Title: Proteome of Pseudomonas aeruginosa early in jumbo phage phiKZ infection, with and without the Juk immune system

Pseudomonas aeruginosa cells were either left uninfected or infected with the jumbo phage phiKZ at a multiplicity of 2.5 and harvested five minutes later. Infected cells either lacked or carried Juk (jumbo phage killer), a recently described bacterial defence system built from the proteins JukA and JukB that acts against early infection by nucleus-forming jumbo phages. These phages build a protein shell, chimallin, around their replicating genome and position it with a tubulin-like cytoskeletal protein.

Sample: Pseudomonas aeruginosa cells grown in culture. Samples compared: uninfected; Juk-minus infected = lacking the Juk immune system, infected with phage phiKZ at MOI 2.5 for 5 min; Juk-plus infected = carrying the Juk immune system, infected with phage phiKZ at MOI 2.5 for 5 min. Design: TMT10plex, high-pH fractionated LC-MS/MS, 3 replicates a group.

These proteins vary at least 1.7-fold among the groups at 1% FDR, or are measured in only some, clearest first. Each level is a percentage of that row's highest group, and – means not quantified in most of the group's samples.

Q8SCP8 (PHIKZ264): uninfected = 5, Juk-minus infected = 100, Juk-plus infected = 29; Q8SDE8 (PHIKZ014): uninfected = 7, Juk-minus infected = 100, Juk-plus infected = 19; Q8SD53 (PHIKZ109): uninfected = 6, Juk-minus infected = 100, Juk-plus infected = 21; L7SZ14 (PHIKZ107.1): uninfected = 9, Juk-minus infected = 100, Juk-plus infected = 25; Q8SD42 (Major capsid protein): uninfected = 10, Juk-minus infected = 88, Juk-plus infected = 100; Q8SDC4 (PHIKZ038): uninfected = 10, Juk-minus infected = 100, Juk-plus infected = 14; Q8SCM5 (PHIKZ287): uninfected = 11, Juk-minus infected = 100, Juk-plus infected = 18; Q8SCM8 (PHIKZ284): uninfected = 5, Juk-minus infected = 100, Juk-plus infected = 18; PA14_03350_JukB (CZB domain-containing protein): uninfected = 7, Juk-minus infected = 8, Juk-plus infected = 100; Q8SCN9 (PHIKZ273): uninfected = 11, Juk-minus infected = 100, Juk-plus infected = 20; PHIKZ054 (Chimallin): uninfected = 8, Juk-minus infected = 100, Juk-plus infected = 13; L7T0M9 (PHIKZ283.1): uninfected = 4, Juk-minus infected = 100, Juk-plus infected = 12; Q8SCU6 (PHIKZ216): uninfected = 9, Juk-minus infected = 100, Juk-plus infected = 27; Q8SCV6 (PHIKZ206): uninfected = 8, Juk-minus infected = 100, Juk-plus infected = 17; Q8SDF7 (PHIKZ005): uninfected = 8, Juk-minus infected = 100, Juk-plus infected = 29; Q8SCX4 (dTMP kinase): uninfected = 10, Juk-minus infected = 100, Juk-plus infected = 15; Q8SD93 (PHIKZ069): uninfected = 12, Juk-minus infected = 100, Juk-plus infected = 16; PHIKZ039 (Phage tubulin-like protein): uninfected = 6, Juk-minus infected = 100, Juk-plus infected = 13; Q8SCM3 (PHIKZ289): uninfected = 9, Juk-minus infected = 100, Juk-plus infected = 14; Q8SDA7 (PHIKZ055): uninfected = 13, Juk-minus infected = 100, Juk-plus infected = 20; Q8SDC5 (PHIKZ037): uninfected = 10, Juk-minus infected = 100, Juk-plus infected = 19; Q8SD94 (PHIKZ068): uninfected = 7, Juk-minus infected = 100, Juk-plus infected = 13; Q8SCN2 (PHIKZ280): uninfected = 4, Juk-minus infected = 100, Juk-plus infected = 17.
Q8SD52 (PHIKZ110): uninfected = 12, Juk-minus infected = 100, Juk-plus infected = 27; Q8SCT0 (PHIKZ232): uninfected = 8, Juk-minus infected = 100, Juk-plus infected = 15; Q8SD37 (PHIKZ125): uninfected = 13, Juk-minus infected = 100, Juk-plus infected = 23; Q8SD55 (PHIKZ107): uninfected = 6, Juk-minus infected = 100, Juk-plus infected = 23; Q8SDD9 (PHIKZ023): uninfected = 7, Juk-minus infected = 100, Juk-plus infected = 11; Q8SCR9 (PHIKZ243): uninfected = 14, Juk-minus infected = 100, Juk-plus infected = 22; Q8SCN1 (PHIKZ281): uninfected = 10, Juk-minus infected = 100, Juk-plus infected = 20; Q8SDA4 (PHIKZ058): uninfected = 12, Juk-minus infected = 100, Juk-plus infected = 15; Q8SCN6 (PHIKZ276): uninfected = 14, Juk-minus infected = 100, Juk-plus infected = 24; Q8SD29 (PHIKZ133): uninfected = 17, Juk-minus infected = 91, Juk-plus infected = 100; Q8SDE7 (PHIKZ015): uninfected = 19, Juk-minus infected = 100, Juk-plus infected = 27; Q8SDD2 (PHIKZ030): uninfected = 13, Juk-minus infected = 100, Juk-plus infected = 90; Q8SCM6 (PHIKZ286): uninfected = 13, Juk-minus infected = 100, Juk-plus infected = 22; Q8SCY9 (PHIKZ173): uninfected = 7, Juk-minus infected = 100, Juk-plus infected = 14; Q8SD67 (PHIKZ095): uninfected = 19, Juk-minus infected = 90, Juk-plus infected = 100; Q8SCN5 (PHIKZ277): uninfected = 14, Juk-minus infected = 100, Juk-plus infected = 29; Q8SCU3 (PHIKZ219): uninfected = 13, Juk-minus infected = 100, Juk-plus infected = 21; mNeonGreenTag: uninfected = 9, Juk-minus infected = 10, Juk-plus infected = 100; Q8SCP2 (PHIKZ270): uninfected = 6, Juk-minus infected = 100, Juk-plus infected = 26; L7T4A8 (PHIKZ185.1): uninfected = 11, Juk-minus infected = 100, Juk-plus infected = 25; Q8SCT1 (PHIKZ231): uninfected = 12, Juk-minus infected = 100, Juk-plus infected = 19; Q8SDE0 (PHIKZ022): uninfected = 11, Juk-minus infected = 100, Juk-plus infected = 17; Q8SD88 (PHIKZ074): uninfected = 14, Juk-minus infected = 100, Juk-plus infected = 17.
Q8SCS7 (Thymidylate synthase): uninfected = 12, Juk-minus infected = 100, Juk-plus infected = 18; Q8SCM9 (PHIKZ283): uninfected = 9, Juk-minus infected = 100, Juk-plus infected = 18; Q8SD05 (PHIKZ157): uninfected = 18, Juk-minus infected = 94, Juk-plus infected = 100; Q8SCX5 (PHIKZ187): uninfected = 14, Juk-minus infected = 100, Juk-plus infected = 25; mCherryTag: uninfected = 17, Juk-minus infected = 16, Juk-plus infected = 100; Q8SDE5 (PHIKZ017): uninfected = 11, Juk-minus infected = 100, Juk-plus infected = 18; Q8SDB9 (PHIKZ043): uninfected = 12, Juk-minus infected = 100, Juk-plus infected = 22; Q8SD72 (PHIKZ090): uninfected = 22, Juk-minus infected = 100, Juk-plus infected = 97; Q8SDE6 (PHIKZ016): uninfected = 14, Juk-minus infected = 100, Juk-plus infected = 24; Q8SD68 (PHIKZ094): uninfected = 21, Juk-minus infected = 91, Juk-plus infected = 100; Q8SDC6 (PHIKZ036): uninfected = 18, Juk-minus infected = 100, Juk-plus infected = 25; Q8SCP9 (PHIKZ263): uninfected = 7, Juk-minus infected = 100, Juk-plus infected = 25; Q8SCN4 (PHIKZ278): uninfected = 18, Juk-minus infected = 100, Juk-plus infected = 36; Q8SCN7 (PHIKZ275): uninfected = 23, Juk-minus infected = 100, Juk-plus infected = 34; Q8SCM7 (PHIKZ285): uninfected = 14, Juk-minus infected = 100, Juk-plus infected = 20; Q8SCV4 (PHIKZ208): uninfected = 15, Juk-minus infected = 100, Juk-plus infected = 23; Q8SDD3 (PHIKZ029): uninfected = 17, Juk-minus infected = 100, Juk-plus infected = 96; Q8SD41 (PHIKZ121): uninfected = 13, Juk-minus infected = 100, Juk-plus infected = 21; Q8SCQ2 (PHIKZ260): uninfected = 21, Juk-minus infected = 100, Juk-plus infected = 42; Q8SD65 (PHIKZ097): uninfected = 17, Juk-minus infected = 95, Juk-plus infected = 100; Q8SD76 (PHIKZ086): uninfected = 19, Juk-minus infected = 86, Juk-plus infected = 100; Q8SD38 (PHIKZ124): uninfected = 17, Juk-minus infected = 100, Juk-plus infected = 22; Q8SCS1 (PHIKZ241): uninfected = 20, Juk-minus infected = 100, Juk-plus infected = 48.
Q8SCR5 (PHIKZ247): uninfected = 12, Juk-minus infected = 100, Juk-plus infected = 35; Q8SCT4 (PHIKZ228): uninfected = 20, Juk-minus infected = 100, Juk-plus infected = 27; Q8SCX3 (PHIKZ189): uninfected = 10, Juk-minus infected = 100, Juk-plus infected = 26; Q8SCR8 (PHIKZ244): uninfected = 13, Juk-minus infected = 100, Juk-plus infected = 35; Q8SCP0 (PHIKZ272): uninfected = 15, Juk-minus infected = 100, Juk-plus infected = 37; L7T496 (PHIKZ109.1): uninfected = 13, Juk-minus infected = 100, Juk-plus infected = 26; Q8SD92 (PHIKZ070): uninfected = 11, Juk-minus infected = 100, Juk-plus infected = 14; Q8SCZ1 (PHIKZ171): uninfected = 7, Juk-minus infected = 100, Juk-plus infected = 12; Q8SD35 (PHIKZ127): uninfected = 19, Juk-minus infected = 89, Juk-plus infected = 100; PA1466 (Glutathione S-transferase): uninfected = 18, Juk-minus infected = 18, Juk-plus infected = 100; Q8SCR7 (PHIKZ245): uninfected = 12, Juk-minus infected = 100, Juk-plus infected = 19; Q8SDD1 (PHIKZ031): uninfected = 24, Juk-minus infected = 100, Juk-plus infected = 28; Q8SCQ0 (PHIKZ262): uninfected = 9, Juk-minus infected = 100, Juk-plus infected = 34; Q8SD89 (DNA-directed RNA polymerase): uninfected = 22, Juk-minus infected = 100, Juk-plus infected = 28; Q8SD00 (PHIKZ162): uninfected = 19, Juk-minus infected = 97, Juk-plus infected = 100; Q8SD51 (PHIKZ111): uninfected = 22, Juk-minus infected = 100, Juk-plus infected = 29; Q8SCR1 (PHIKZ251): uninfected = 19, Juk-minus infected = 100, Juk-plus infected = 36; Q8SCV9 (PHIKZ203): uninfected = 33, Juk-minus infected = 91, Juk-plus infected = 100; Q8SD57 (PHIKZ105): uninfected = 17, Juk-minus infected = 100, Juk-plus infected = 40; Q8SD73 (PHIKZ089): uninfected = 28, Juk-minus infected = 99, Juk-plus infected = 100; Q8SCX1 (PHIKZ191): uninfected = 18, Juk-minus infected = 100, Juk-plus infected = 26; Q8SCZ6 (PHIKZ166): uninfected = 24, Juk-minus infected = 100, Juk-plus infected = 37; Q8SCV1 (PHIKZ211): uninfected = 14, Juk-minus infected = 100, Juk-plus infected = 19.
Q8SDD4 (PHIKZ028): uninfected = 20, Juk-minus infected = 100, Juk-plus infected = 91; Q8SCS2 (PHIKZ240): uninfected = 10, Juk-minus infected = 100, Juk-plus infected = 21; Q8SD91 (PHIKZ071): uninfected = 20, Juk-minus infected = 100, Juk-plus infected = 27; Q8SDF5 (PHIKZ007): uninfected = 19, Juk-minus infected = 100, Juk-plus infected = 40; Q8SDF2 (PHIKZ010): uninfected = 8, Juk-minus infected = 100, Juk-plus infected = 23; Q8SD75 (PHIKZ087): uninfected = 15, Juk-minus infected = 88, Juk-plus infected = 100; Q8SDF1 (PHIKZ011): uninfected = 21, Juk-minus infected = 100, Juk-plus infected = 40; Q8SCX6 (PHIKZ186): uninfected = 14, Juk-minus infected = 100, Juk-plus infected = 27; Q8SD09 (PHIKZ153): uninfected = 24, Juk-minus infected = 100, Juk-plus infected = 94; Q8SDF0 (PHIKZ012): uninfected = 18, Juk-minus infected = 100, Juk-plus infected = 38; Q8SD39 (PHIKZ123): uninfected = 19, Juk-minus infected = 100, Juk-plus infected = 23; Q8SCR3 (PHIKZ249): uninfected = 19, Juk-minus infected = 100, Juk-plus infected = 35; Q8SD69 (PHIKZ093): uninfected = 20, Juk-minus infected = 92, Juk-plus infected = 100; Q8SCM1 (PHIKZ291): uninfected = 13, Juk-minus infected = 100, Juk-plus infected = 62; Q8SCN8 (PHIKZ274): uninfected = 17, Juk-minus infected = 100, Juk-plus infected = 27; L7SZ42 (PHIKZ260.1): uninfected = 25, Juk-minus infected = 100, Juk-plus infected = 42; PA14_03360_JukA (Ubiq_cyt_C_chap domain-containing protein): uninfected = 21, Juk-minus infected = 20, Juk-plus infected = 100; Q8SCR2 (PHIKZ250): uninfected = 21, Juk-minus infected = 100, Juk-plus infected = 30; Q8SCS5 (PHIKZ237): uninfected = 25, Juk-minus infected = 100, Juk-plus infected = 26; Q8SD16 (PHIKZ146): uninfected = 22, Juk-minus infected = 100, Juk-plus infected = 97; Q8SD30 (PHIKZ132): uninfected = 23, Juk-minus infected = 89, Juk-plus infected = 100; Q8SD66 (PHIKZ096): uninfected = 21, Juk-minus infected = 85, Juk-plus infected = 100; Q8SCV7 (PHIKZ205): uninfected = 16, Juk-minus infected = 100, Juk-plus infected = 34.
Q8SCZ9 (PHIKZ163): uninfected = 26, Juk-minus infected = 88, Juk-plus infected = 100; Q8SD77 (PHIKZ085): uninfected = 30, Juk-minus infected = 87, Juk-plus infected = 100; Q8SCY4 (PHIKZ178): uninfected = 29, Juk-minus infected = 95, Juk-plus infected = 100; Q8SCQ7 (PHIKZ255): uninfected = 23, Juk-minus infected = 100, Juk-plus infected = 29; Q8SDD6 (PHIKZ026): uninfected = 23, Juk-minus infected = 89, Juk-plus infected = 100; Q8SD78 (PHIKZ084): uninfected = 27, Juk-minus infected = 96, Juk-plus infected = 100; PA2829 (DUF4158 domain-containing protein): uninfected = 100, Juk-minus infected = 88, Juk-plus infected = 43; Q8SCY5 (PHIKZ177): uninfected = 32, Juk-minus infected = 88, Juk-plus infected = 100; Q8SCQ8 (PHIKZ254): uninfected = 32, Juk-minus infected = 100, Juk-plus infected = 38; Q8SD23 (PHIKZ139): uninfected = 31, Juk-minus infected = 91, Juk-plus infected = 100; L7SZ40 (PHIKZ286.1): uninfected = 22, Juk-minus infected = 100, Juk-plus infected = 34; Q8SDF3 (PHIKZ009): uninfected = 37, Juk-minus infected = 100, Juk-plus infected = 51; PA2828 (Probable aminotransferase): uninfected = 100, Juk-minus infected = 96, Juk-plus infected = 50; Q8SCV3 (PHIKZ209): uninfected = 25, Juk-minus infected = 100, Juk-plus infected = 44; Q8SD54 (PHIKZ108): uninfected = 39, Juk-minus infected = 100, Juk-plus infected = 50; Q8SDF6 (PHIKZ006): uninfected = 28, Juk-minus infected = 100, Juk-plus infected = 45; Q8SCX7 (PHIKZ185): uninfected = 38, Juk-minus infected = 100, Juk-plus infected = 44; Q8SCY2 (PHIKZ180): uninfected = 35, Juk-minus infected = 89, Juk-plus infected = 100; Q8SCQ5 (PHIKZ257): uninfected = 29, Juk-minus infected = 100, Juk-plus infected = 37; Q8SCN0 (PHIKZ282): uninfected = 35, Juk-minus infected = 100, Juk-plus infected = 47; lap (Aminopeptidase): uninfected = 46, Juk-minus infected = 100, Juk-plus infected = 100; PA4571 (Probable cytochrome c): uninfected = 100, Juk-minus infected = 64, Juk-plus infected = 57; pqsA (Anthranilate--CoA ligase): uninfected = 100, Juk-minus infected = 36, Juk-plus infected = 65.
Q8SCY1 (Peptidoglycan hydrolase gp181): uninfected = 39, Juk-minus infected = 90, Juk-plus infected = 100; narG (Nitrate reductase (quinone)): uninfected = 100, Juk-minus infected = 50, Juk-plus infected = 47; PA4714 (Metal-binding protein): uninfected = 52, Juk-minus infected = 61, Juk-plus infected = 100; L7SZ11 (PHIKZ115.2): uninfected = 53, Juk-minus infected = 100, Juk-plus infected = 58; PA4131 (Probable iron-sulfur protein): uninfected = 51, Juk-minus infected = 79, Juk-plus infected = 100; PA4582 (PHB domain-containing protein): uninfected = 51, Juk-minus infected = 53, Juk-plus infected = 100.

Most of the top-ranked rows are phiKZ proteins, including chimallin, the phage tubulin-like protein and a phage dTMP kinase; they reach their highest level in infected cells lacking Juk and stay much lower in Juk-carrying cells. The immune protein JukB is highest in Juk-carrying cells, while the major capsid protein is similar in both infected groups, consistent with it coming largely from incoming virions rather than new synthesis. The modest apparent phage signal in uninfected cells is typical of background interference with isobaric tags, not genuine presence.